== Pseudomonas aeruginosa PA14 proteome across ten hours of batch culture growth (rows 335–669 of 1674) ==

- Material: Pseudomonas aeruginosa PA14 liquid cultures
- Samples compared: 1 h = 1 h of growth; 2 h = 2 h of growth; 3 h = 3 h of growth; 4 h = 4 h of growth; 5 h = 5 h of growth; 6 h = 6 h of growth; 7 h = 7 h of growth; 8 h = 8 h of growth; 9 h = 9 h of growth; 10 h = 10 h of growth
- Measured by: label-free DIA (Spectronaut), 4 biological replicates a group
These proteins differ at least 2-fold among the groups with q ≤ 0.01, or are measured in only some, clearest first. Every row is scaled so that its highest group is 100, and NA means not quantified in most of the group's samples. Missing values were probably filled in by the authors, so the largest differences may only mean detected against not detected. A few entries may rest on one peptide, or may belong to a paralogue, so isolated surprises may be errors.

Id	Description	1 h	2 h	3 h	4 h	5 h	6 h	7 h	8 h	9 h	10 h
PA14_39280		51	27	30	56	69	79	83	94	100	100
PA14_35520		39	27	25	50	72	88	85	94	100	71
PA14_38770	Putative dipeptidyl aminopeptidase	54	78	100	57	36	29	20	26	27	32
spuD	Putrescine-binding periplasmic protein SpuD	20	35	29	14	22	100	14	24	91	48
PA14_58330	DUF541 domain-containing protein	79	42	32	40	49	57	64	75	90	100
csy2	CRISPR-associated protein Csy2	49	29	34	98	89	87	100	92	92	81
PA14_27490	Uncharacterized protein	51	91	100	35	26	21	21	21	21	22
PA14_24050		24	20	20	21	78	77	93	83	74	100
PA14_63270	Putative short-chain dehydrogenase	61	34	28	35	50	63	73	89	100	98
PA14_08300		20	5	14	8	100	67	59	43	36	53
PA14_36730	maltose alpha-D-glucosyltransferase	37	29	28	26	31	39	53	81	95	100
PA14_16830	DUF4197 domain-containing protein	34	100	60	67	26	33	33	22	24	27
PA14_58030		42	23	15	11	12	12	12	34	72	100
PA14_24020		29	23	27	48	97	83	100	78	69	73
PA14_40560	DUF3509 domain-containing protein	100	31	29	15	28	33	42	49	54	60
PA14_48090		22	16	14	29	44	56	65	62	73	100
rplM	Large ribosomal subunit protein uL13	74	100	76	55	37	36	32	30	29	34
PA14_61990	Chromosome partitioning protein ParA	53	92	100	73	57	49	46	43	40	37
PA14_53220		56	30	26	35	44	61	75	94	100	87
rpoC	DNA-directed RNA polymerase subunit beta'	75	100	100	63	48	44	45	42	38	41
PA14_66850		46	21	17	17	31	47	74	100	96	64
PA14_24650		10	9	9	21	26	52	82	100	97	66
PA14_20320		18	11	14	16	26	100	14	27	75	56
PA14_21340		66	30	26	33	55	59	71	92	100	94
PA14_19350	Putative peptidase or cellulase	42	28	23	23	31	43	52	78	100	80
rpoB	DNA-directed RNA polymerase subunit beta	82	100	94	58	48	45	43	41	37	38
rpmJ1	Large ribosomal subunit protein bL36A	66	100	94	53	24	27	18	30	27	27
PA14_02020	Putative outer membrane porin	31	94	100	49	33	31	32	25	23	25
rpsI	Small ribosomal subunit protein uS9	72	100	97	65	42	39	32	34	33	30
PA14_32610		38	37	39	20	46	64	54	71	100	66
PA14_11810	Putative aldehyde dehydrogenase	57	33	29	61	75	84	94	100	98	93
PA14_56590	Putative universal stress protein	88	36	21	55	57	64	68	79	87	100
PA14_17580	Xylulose 5-phosphate/Fructose 6-phosphate phosphoketolase N-terminal domain-containing protein	59	30	26	88	89	93	88	94	100	83
PA14_62570		59	100	73	46	22	21	35	21	25	18
PA14_37560		61	18	16	14	18	18	18	25	45	100
PA14_08620		68	100	91	63	27	25	27	27	24	21
pyrF	Orotidine 5'-phosphate decarboxylase	77	100	76	50	35	35	44	39	36	41
PA14_20840	DUF2804 domain-containing protein	26	24	24	33	75	70	71	100	97	100
fmt	Methionyl-tRNA formyltransferase	58	99	100	78	30	34	34	37	41	37
PA14_41440		55	31	20	44	58	75	99	92	100	67
PA14_66875		78	43	33	44	58	69	90	100	96	93
rpsQ	Small ribosomal subunit protein uS17	83	100	98	92	38	36	24	36	36	26
PA14_28260	Uncharacterized protein	45	100	42	19	18	16	17	17	16	14
PA14_00250		55	34	26	42	48	71	76	90	100	83
PA14_72340		42	81	100	58	33	23	22	23	23	26
PA14_44360		23	17	20	100	47	58	55	61	62	43
PA14_33030		34	23	26	23	44	69	75	92	100	91
PA14_01730	ADP/GDP-polyphosphate phosphotransferase	23	19	20	100	62	66	52	72	78	41
PA14_44420		44	31	28	55	75	74	100	75	67	69
PA14_36450	NAD-dependent epimerase	83	26	25	22	29	48	57	80	100	86
PA14_30620	Putative transcriptional regulator, AraC family	38	25	21	19	26	40	59	89	99	100
PA14_21220	UspA domain-containing protein	100	34	26	78	69	82	81	94	93	82
PA14_66840		32	20	19	19	34	47	70	90	100	49
hslU	ATP-dependent protease ATPase subunit HslU	65	92	100	73	33	33	33	37	36	33
PA14_26190	Alpha/beta hydrolase	59	34	24	23	31	39	45	78	100	65
hslO	33 kDa chaperonin	47	100	89	63	35	29	38	34	33	31
dppA4	Di/tripeptide-binding protein 4	23	22	36	26	40	72	33	62	100	53
PA14_55200	Probable amidase	45	31	26	28	42	56	57	75	100	74
PA14_42430		63	100	73	38	30	30	31	30	29	23
PA14_23430	Putative heparinase	53	69	100	93	62	47	45	40	34	26
PA14_40430	Putative O-Methyltransferase	40	26	24	23	34	50	56	75	100	80
PA14_02310		13	96	100	21	4	18	3	2	12	4
PA14_62910		82	100	84	56	47	45	45	40	38	41
dppA1	Di/tripeptide-binding protein 1	33	24	25	20	34	67	34	60	100	68
PA14_53950		58	27	32	54	73	88	82	91	100	81
PA14_28710		66	100	86	58	40	38	40	38	37	36
PA14_71000	Putative lycine betaine/L-proline ABC transporter, ATP-binding subunit	27	33	41	63	100	85	70	58	52	45
dppA3	Di/tripeptide-binding protein 3	30	21	34	20	50	89	40	66	100	66
rpmC	Large ribosomal subunit protein uL29	100	90	72	55	41	38	36	33	31	35
rplR	Large ribosomal subunit protein uL18	90	100	92	61	28	33	32	30	29	29
PA14_30180		53	100	100	65	46	42	40	37	35	34
PA14_21230		49	99	100	71	44	39	37	37	37	34
PA14_01810	2-oxoglutarate-dependent ethylene/succinate-forming enzyme	26	17	17	25	100	93	86	81	59	76
PA14_33830	Transcriptional repressor	13	13	13	11	12	12	12	29	57	100
PA14_46900	Sn-glycerol-3-phosphate transporter	33	85	100	91	18	17	17	23	27	23
PA14_39390	Ribosomal protein S6 modification enzyme	42	31	27	36	57	63	82	93	100	98
PA14_64390		25	25	24	45	57	78	100	89	87	67
PA14_50880	Probable outer membrane protein	58	36	21	22	30	47	69	82	93	100
PA14_41050		87	100	96	66	54	44	47	38	36	31
PA14_08820		93	100	92	58	45	40	46	41	38	41
PA14_24010		42	23	23	38	53	82	95	100	99	60
PA14_07730		67	100	94	67	44	40	34	34	32	32
PA14_22450		24	44	27	18	25	100	17	18	31	30
PA14_30110		61	99	100	61	32	35	35	37	35	30
PA14_32950	Amidohydrolase 3 domain-containing protein	36	25	23	21	29	40	41	76	100	66
pchE	Pyochelin synthetase PchE	54	37	32	20	17	21	34	71	100	70
PA14_06450		30	29	58	100	49	41	29	28	24	21
obg	GTPase Obg	73	97	100	65	46	43	41	40	41	44
glyQ	Glycine--tRNA ligase alpha subunit	53	93	100	77	33	37	30	39	44	36
PA14_28930	Cyclic nucleotide-binding domain-containing protein	20	14	15	37	100	80	59	55	45	44
dapB	4-hydroxy-tetrahydrodipicolinate reductase	64	93	100	68	42	40	42	36	37	30
PA14_26620	Translation initiation factor 2	49	10	9	12	100	24	57	20	21	14
PA14_51830	Probable dna-binding stress protein	80	39	30	54	51	60	80	73	92	100
PA14_53670	HNH domain-containing protein	26	25	30	56	100	50	33	25	25	29
PA14_54540	Tripartite tricarboxylate transporter substrate binding protein	19	22	22	16	31	100	19	27	79	56
speD	S-adenosylmethionine decarboxylase proenzyme	32	57	100	44	31	26	29	24	22	27
PA14_58810	Cobalt transport protein CbiM	20	15	15	24	79	85	78	75	77	100
PA14_14080		32	29	23	59	67	67	100	68	68	57
PA14_04680	Putative phosphate acyltransferase	47	89	100	25	27	28	26	24	25	33
PA14_09340		43	38	33	20	18	21	34	70	94	100
PA14_09050		69	100	100	62	41	39	34	40	39	42
PA14_36740		51	36	34	29	37	50	64	86	100	71
PA14_27220		40	100	49	24	23	23	26	21	21	22
PA14_00820	Glycine zipper domain-containing protein	35	32	60	100	93	75	63	59	54	50
dnaJ	Chaperone protein DnaJ	69	95	100	61	45	43	41	40	37	41
PA14_50180		45	96	100	64	47	44	40	33	31	33
PA14_49540	ATP-grasp domain-containing protein	41	31	26	34	58	63	100	72	66	77
PA14_61820		83	100	93	66	52	45	44	41	39	39
PA14_72650	Putative transcriptional regulator	30	37	84	100	45	41	35	36	34	33
PA14_63170		32	21	27	46	39	55	63	81	100	45
PA14_40200	Putative exported oxidoreductase	42	33	32	32	69	95	100	75	56	55
mscL	Large-conductance mechanosensitive channel	83	30	24	27	51	65	72	75	76	100
PA14_65470	HDOD domain-containing protein	45	33	33	43	61	72	75	86	89	100
PA14_24970	Probable lipid kinase YegS-like	70	36	29	39	46	50	64	99	100	96
PA14_21030		60	32	24	60	46	63	88	100	94	73
PA14_46520	Lipoprotein	53	32	30	31	53	78	83	100	100	91
PA14_13450		37	78	100	60	13	2	81	40	28	35
PA14_37780	DUF218 domain-containing protein	40	29	26	26	34	53	70	85	100	71
PA14_01760		56	36	38	38	67	83	100	94	94	100
ureB	Urease subunit beta	34	17	17	43	100	95	78	80	75	83
PA14_04300	DUF1508 domain-containing protein	92	48	25	30	47	61	98	63	61	100
PA14_19230		41	87	100	90	40	39	30	41	42	32
PA14_31500	Putative acyl-coenzyme A synthetases/AMP-(Fatty) acid ligases	40	32	33	50	71	77	100	89	84	71
PA14_26350	Putative metallo-beta-lactamase family protein	45	30	19	28	31	41	73	86	100	64
PA14_09220		55	21	13	11	13	16	22	46	75	100
PA14_72220	Amino acid abc transporter substrate-binding paat family protein	46	68	100	64	37	32	33	29	26	29
mutS	DNA mismatch repair protein MutS	47	91	100	74	52	45	41	39	35	35
PA14_64480		100	46	31	41	46	54	69	86	100	89
PA14_06700		24	20	19	100	32	24	23	22	22	24
PA14_30820	Putative methyl-accepting chemotaxis transducer	56	29	29	29	49	70	70	86	88	100
PA14_53970	aconitate hydratase	40	32	42	62	83	93	100	92	85	58
PA14_56220	Putative universal stress protein	53	30	21	84	89	87	83	88	100	62
PA14_57440		97	100	90	80	86	57	47	39	28	32
PA14_55080	Exonuclease VII large subunit C-terminal domain-containing protein	69	35	31	30	39	50	75	88	93	100
PA14_16690		50	33	30	50	57	66	81	95	100	70
PA14_63800		44	100	88	44	40	35	32	33	32	30
csy1	CRISPR-associated protein Csy1	51	31	38	91	84	90	84	99	100	84
PA14_49260		35	16	14	15	30	68	100	83	87	61
PA14_51350		13	13	38	100	65	58	47	26	17	14
PA14_13190	PIN domain-containing protein	34	29	29	36	54	76	71	85	100	73
PA14_43870	Biotin protein ligase C-terminal domain-containing protein	100	35	33	42	27	24	13	10	11	13
PA14_65160	Putative membrane protein	55	100	78	43	30	25	25	27	30	27
rnhB	Ribonuclease HII	85	100	85	69	49	40	32	32	30	32
PA14_66820		46	30	26	29	38	49	62	88	100	77
PA14_73140	Putative cyclopropan-fatty-acyl-phospholipid synthase	29	25	26	45	81	100	100	97	71	59
PA14_58150		74	100	93	59	48	45	42	42	43	41
PA14_62000		44	100	69	23	40	54	31	41	67	57
PA14_02140	ATP-binding protein	46	100	86	45	35	30	28	30	29	31
PA14_33450		37	29	29	25	28	32	43	66	100	83
PA14_23890	Putative DedD protein	53	97	100	77	21	32	31	44	57	42
PA14_68850		50	32	26	26	42	50	65	89	100	64
PA14_05690		37	85	100	79	38	44	38	39	39	34
PA14_23330		84	100	92	60	62	51	45	39	35	39
PA14_09550	Putative 3-carboxymuconate cyclase	49	36	37	31	49	62	60	75	99	100
PA14_33160	Uncharacterized protein PA14_33160	19	19	8	8	10	100	9	11	25	30
PA14_53070		50	26	35	60	60	73	79	100	99	84
PA14_50700		83	89	100	70	19	23	18	31	35	37
PA14_04810	Aldehyde dehydrogenase	49	36	30	36	53	69	89	100	94	89
PA14_24700	DUF469 domain-containing protein	45	100	96	57	23	34	23	32	28	20
PA14_17980		32	28	100	58	63	39	20	25	15	20
PA14_34810		57	34	32	46	59	77	85	100	99	99
PA14_64640	Putative transcriptional regulator, TetR family	43	89	100	83	36	41	27	42	39	36
PA14_44490		32	69	100	57	25	25	24	26	25	32
PA14_16680	Pilin assembly protein	30	25	26	34	66	72	100	84	92	87
PA14_32400		56	100	78	34	39	37	34	31	30	33
PA14_03710	DUF2292 domain-containing protein	10	7	8	6	7	7	7	54	100	12
PA14_09300		78	35	31	18	20	23	34	66	94	100
PA14_14390	Putative ABC-type transport protein, periplasmic c	24	21	24	15	22	100	15	18	61	42
PA14_21130	Putative outer membrane lipoprotein	35	28	39	65	86	75	100	82	76	59
PA14_26090	Putative hydrolase	29	100	72	17	19	28	20	19	23	15
PA14_08460	Putative 2-nitropropane dioxygenase	41	28	28	44	55	60	67	73	80	100
PA14_38080	Putative cysteine proteases	53	100	86	32	72	76	53	59	61	57
PA14_48760		54	32	23	29	47	67	97	100	97	56
PA14_42550		58	100	54	29	35	28	28	29	28	35
PA14_00650	Cupin domain-containing protein	19	17	17	18	24	70	69	97	100	34
rpmE	Large ribosomal subunit protein bL31	34	84	100	67	48	36	35	30	31	12
PA14_04660	Putative signal transduction histidine kinase	53	100	84	54	35	30	29	32	32	38
PA14_37210	Putative hydro-lyase PA14_37210	35	25	23	28	39	51	56	81	100	91
PA14_19900	Pyruvate dehydrogenase E1 component subunit alpha	60	32	28	27	31	37	45	63	85	100
PA14_29150	CENP-V/GFA domain-containing protein	96	33	23	32	38	56	75	89	100	76
PA14_42440		56	100	61	53	46	38	39	37	34	34
tal	Transaldolase	67	40	36	49	49	61	63	76	80	100
PA14_56040	Putative deacetylase	21	18	18	18	31	45	47	86	100	46
PA14_08710		70	100	69	46	37	34	41	35	34	33
PA14_06840		22	22	22	100	88	60	37	28	28	30
PA14_19910		62	35	22	20	29	32	44	59	100	56
PA14_20720		36	34	30	40	89	86	100	81	67	88
PA14_38530		43	24	17	42	52	58	99	97	100	50
PA14_60210		70	100	89	63	47	41	41	41	39	38
PA14_61960	Uncharacterized protein	64	100	100	67	50	42	41	39	37	39
PA14_25660		83	100	97	71	43	41	36	39	38	40
PA14_14170	Putative glutathione S-transferase	47	30	31	39	67	76	96	88	100	89
rplY	Large ribosomal subunit protein bL25	62	100	84	53	44	37	38	32	28	23
PA14_05560		76	97	100	68	57	54	50	48	43	40
PA14_56060		54	87	100	63	44	41	40	38	40	31
PA14_10700	histidine kinase	39	32	33	36	53	65	81	89	100	94
lasB	Elastase	24	22	22	21	39	100	42	56	79	59
msrA	Peptide methionine sulfoxide reductase MsrA	100	59	39	60	71	80	96	85	90	94
prfC	Peptide chain release factor 3	53	96	100	75	53	46	44	42	43	36
rplX	Large ribosomal subunit protein uL24	67	100	93	62	41	36	41	33	34	33
PA14_41900		63	36	32	51	59	70	77	89	100	91
PA14_51680		100	77	29	20	21	22	22	19	19	26
PA14_53110	Probable oxidoreductase	85	43	33	40	57	65	90	83	80	100
PA14_28660		100	94	94	58	42	44	37	39	42	47
ttcA	tRNA-cytidine(32) 2-sulfurtransferase	79	100	100	66	56	53	47	40	37	37
PA14_63280	Putative transcriptional regulator	44	32	37	51	52	66	71	92	100	85
PA14_42610		43	98	100	63	43	36	31	33	28	28
PA14_72660	Putative amidase	22	29	52	100	45	36	35	33	36	24
PA14_62430	SecDF P1 head subdomain domain-containing protein	50	100	89	54	38	34	31	29	28	30
PA14_22480	3-phosphoglycerate kinase	20	21	22	20	24	100	21	19	21	32
PA14_56660	Probable xenobiotic reductase B	60	100	82	55	45	40	44	40	40	39
PA14_64930	Putative ADP-ribose pyrophosphatase	55	32	34	62	50	58	65	94	100	89
PA14_36330		29	28	27	64	100	73	24	24	21	24
purH	Bifunctional purine biosynthesis protein PurH	68	90	100	70	43	43	44	42	40	43
PA14_32890	Lipoprotein YgdI/YgdR-like SH3-like domain-containing protein	68	100	83	75	49	38	44	30	28	13
rlmF	Ribosomal RNA large subunit methyltransferase F	42	100	98	53	39	32	32	31	29	32
PA14_56730	Saccharopine dehydrogenase NADP binding domain-containing protein	53	33	27	29	43	58	64	100	94	68
PA14_12360	DUF1820 family protein	56	100	95	52	43	38	35	33	30	31
pckA	Phosphoenolpyruvate carboxykinase (ATP)	61	100	95	66	55	51	49	48	46	44
PA14_69090		64	36	37	63	73	69	70	73	77	100
rplL	Large ribosomal subunit protein bL12	96	100	60	34	29	28	36	25	25	28
PA14_31660	Putative acetyltransferase	41	24	23	25	31	44	86	100	96	44
PA14_62900		100	90	56	50	40	41	46	37	35	39
PA14_68100	Methyltransferase domain-containing protein	55	100	98	61	45	41	41	38	35	43
PA14_19360	Putative acetyltransferase, GNAT family	33	30	32	32	48	60	94	95	100	72
dppA5	Probable di/tripeptide-binding protein 5	46	43	37	25	52	83	56	77	100	87
PA14_67990		37	79	100	75	39	39	41	42	35	32
PA14_20200		39	26	24	100	77	63	60	60	55	49
infB	Translation initiation factor IF-2	79	100	94	65	51	50	49	45	43	45
PA14_38590		39	22	12	21	41	62	77	100	93	45
PA14_23990		38	30	34	58	76	68	100	86	83	72
PA14_67740		55	100	30	20	41	33	24	19	23	18
PA14_68360	Putative beta-ketoacyl synthase	67	100	100	63	47	44	42	45	45	43
PA14_63605		43	70	100	69	57	50	47	43	41	42
PA14_20750	Putative chemotaxis signal transduction protein	57	42	38	48	51	66	69	84	93	100
PA14_46950		49	32	26	40	92	96	100	82	74	74
PA14_09820	Putative acetolactate synthase large subunit	68	38	35	58	64	76	87	90	100	82
PA14_37830		31	20	19	19	27	21	24	47	94	100
PA14_14270	Putative hydrolase, isochorismatase family	39	30	30	34	51	66	87	88	100	84
PA14_69990		31	37	64	100	94	95	79	82	88	55
amiE	Aliphatic amidase	67	36	29	25	35	44	54	75	100	99
PA14_63290		46	37	39	36	55	61	65	81	100	68
PA14_19740	Putative enoyl CoA-hydratase/isomerase family protein	54	29	25	35	39	51	42	64	100	67
dxr	1-deoxy-D-xylulose 5-phosphate reductoisomerase	100	99	95	66	48	43	43	42	45	40
PA14_36570		24	21	21	19	31	45	60	78	100	33
atpG	ATP synthase gamma chain	58	100	91	67	36	33	48	45	39	34
PA14_49390		43	88	100	55	33	35	31	33	36	35
PA14_67410	HutD family protein	55	41	31	31	38	58	69	86	98	100
dnaK	Chaperone protein DnaK	71	93	100	73	54	44	50	45	41	46
PA14_49850	PA1123-like domain-containing protein	19	17	18	100	50	57	52	40	37	26
PA14_21175	Putative ABC-type phosphate/phosphonate transport system, periplasmic component	33	54	50	23	28	100	16	22	68	45
PA14_44650	Uncharacterized protein	54	99	100	50	31	35	41	35	33	29
PA14_47190		70	100	55	37	40	33	33	30	31	32
PA14_17030		75	100	95	58	42	38	49	43	41	44
PA14_30200		27	24	26	37	54	50	100	53	55	46
PA14_34640		65	100	95	67	43	37	34	33	31	37
PA14_13110	Probable medium-chain acyl-CoA ligase	61	41	37	37	50	64	75	85	100	72
PA14_51920	Acylphosphatase	17	14	11	13	69	62	100	96	87	76
PA14_69660		36	3	12	17	71	58	100	44	29	55
PA14_46070		25	21	37	100	36	35	30	27	29	31
PA14_23810	Putative aspartate-semialdehyde dehydrogenase	49	92	100	71	33	33	40	37	40	27
PA14_43290	Putative lipoprotein	95	38	25	29	41	55	100	93	84	97
PA14_35810	Phage Gp37/Gp68 family protein	30	36	43	84	75	74	100	99	97	85
atpC	ATP synthase epsilon chain	92	100	98	68	36	41	33	43	43	52
PA14_39330		41	26	27	39	45	51	64	94	100	69
PA14_39320		44	25	30	64	73	85	73	82	90	100
PA14_57425		48	95	100	83	77	52	40	35	31	34
PA14_60890		46	100	86	53	39	35	39	39	36	35
PA14_71990		56	32	37	57	69	68	99	97	92	100
PA14_20970		36	35	35	75	100	91	57	52	50	51
PA14_16370	Putative membrane protein	79	42	35	41	53	62	100	99	79	75
PA14_55960		36	49	79	100	73	67	58	54	54	52
PA14_57900	3-deoxy-D-manno-octulosonate 8-phosphate phosphatase KdsC	67	94	100	71	33	37	29	36	36	31
PA14_14440		63	97	100	78	62	56	55	52	49	47
PA14_27720	Uncharacterized protein	35	14	4	12	100	12	95	68	31	57
rplJ	Large ribosomal subunit protein uL10	98	100	95	66	49	47	41	39	39	40
PA14_58630		84	61	48	33	49	58	68	82	88	100
PA14_53040	C-type lysozyme inhibitor domain-containing protein	50	30	31	54	84	87	100	92	84	90
PA14_72640	Putative ABC transporter, periplasmic binding protein	34	45	38	29	37	100	29	29	45	47
rplV	Large ribosomal subunit protein uL22	75	100	90	71	35	38	35	35	32	34
efp	Elongation factor P	55	100	69	47	31	29	28	32	31	36
PA14_36590		42	31	30	29	38	53	75	90	100	86
PA14_69190		89	100	89	61	59	50	48	45	43	45
PA14_26530		49	72	100	76	54	46	44	42	42	43
PA14_34660		43	58	90	100	50	40	36	36	35	34
PA14_72840	Putative short chain dehydrogenase	68	48	43	58	81	85	100	86	85	98
PA14_66460	Putative universal stress protein	44	24	16	63	62	78	82	85	100	58
glyS	Glycine--tRNA ligase beta subunit	68	100	99	79	52	48	51	48	46	50
PA14_13140	DUF1329 domain-containing protein	54	42	35	34	39	52	41	58	100	80
PA14_53850	Probable oxidoreductase	74	41	35	42	73	72	90	86	94	100
PA14_61060		72	100	70	47	31	34	46	62	80	82
trmA	tRNA/tmRNA (uracil-C(5))-methyltransferase	53	100	97	52	60	52	48	43	40	45
PA14_27870	Chromosome partitioning protein ParA	11	10	10	10	45	17	10	14	22	100
PA14_35300	Gluconate 2-dehydrogenase subunit 3 family protein	34	100	96	56	41	33	41	33	29	29
PA14_64220		84	100	91	59	53	49	49	43	42	45
ubiA	4-hydroxybenzoate octaprenyltransferase	60	99	100	88	37	28	28	47	35	23
PA14_52280	Uncharacterized protein	41	100	76	47	26	31	31	33	35	24
rplC	Large ribosomal subunit protein uL3	79	100	99	81	65	56	47	47	44	48
PA14_19700	Putative class II aldolase/adducin domain protein	38	34	36	34	64	98	96	100	77	81
lipA	Lipoyl synthase	62	100	94	87	55	54	53	45	42	37
PA14_04610		60	100	98	57	47	36	25	27	27	28
PA14_13720	Zinc-binding protein	21	19	19	100	80	68	51	47	48	29
dapE	Succinyl-diaminopimelate desuccinylase	65	100	89	65	52	46	46	47	43	38
PA14_67420		53	37	35	40	69	76	86	86	89	100
PA14_61680		100	95	61	40	37	36	33	36	33	35
queA	S-adenosylmethionine:tRNA ribosyltransferase-isomerase	54	100	79	52	41	40	39	38	38	34
smpB	SsrA-binding protein	34	88	100	67	27	39	33	36	36	28
PA14_20920	Class I SAM-dependent methyltransferase	51	47	45	81	100	69	51	38	35	44
PA14_67860	Putative ABC-type amino acid transporter	46	98	100	28	38	60	29	29	43	40
PA14_06770		33	26	25	100	61	68	72	70	67	49
PA14_72380		42	51	66	75	88	89	95	97	100	89
PA14_52990		36	28	35	61	58	64	98	93	100	64
PA14_67900	DUF2164 domain-containing protein	78	92	84	100	39	31	29	38	34	33
PA14_42850		59	86	100	72	41	40	42	42	47	39
PA14_40730	Probable RNA methyltransferase PA14_40730	48	49	59	28	100	54	13	36	31	14
PA14_17550	AMP nucleosidase	58	36	36	73	76	78	80	92	100	100
PA14_53200	DUF2059 domain-containing protein	54	76	65	35	30	91	22	38	100	76
tis1	Immune protein Tis1	21	28	27	42	100	59	26	27	23	24
PA14_50360		43	83	100	71	40	37	32	36	37	46
PA14_24480		8	15	25	29	41	31	40	39	40	100
PA14_36490	DUF2892 domain-containing protein	30	26	29	30	35	43	60	100	66	46
PA14_40830		84	46	38	47	57	63	73	71	77	100
PA14_43910	DUF599 family protein	65	100	73	33	29	29	27	26	26	29
lpxA	Acyl-[acyl-carrier-protein]--UDP-N-acetylglucosamine O-acyltransferase	80	100	98	76	45	45	43	45	44	50
PA14_04030	Putative lysophospholipase	47	80	97	100	37	38	31	45	49	39
PA14_14990		69	38	33	38	61	81	74	83	100	98
PA14_16390	Putative glucose-methanol-choline oxidoreductase	46	38	39	38	54	70	95	100	82	71
hfq	RNA-binding protein Hfq	100	46	27	19	22	24	36	22	20	21
PA14_60500		58	100	91	56	46	43	45	36	32	33
PA14_25020		65	100	91	67	53	49	46	46	44	47
PA14_70390		62	100	86	72	44	43	38	49	54	50
rpsL	Small ribosomal subunit protein uS12	79	100	86	55	36	34	34	37	31	34
PA14_13150	Putative transcriptional regulator	50	43	43	40	59	68	81	92	92	100
PA14_68800	Putative phosphate transport regulator	58	36	33	80	87	97	86	95	100	82
PA14_61600	Renalase	58	39	28	36	40	58	69	83	100	74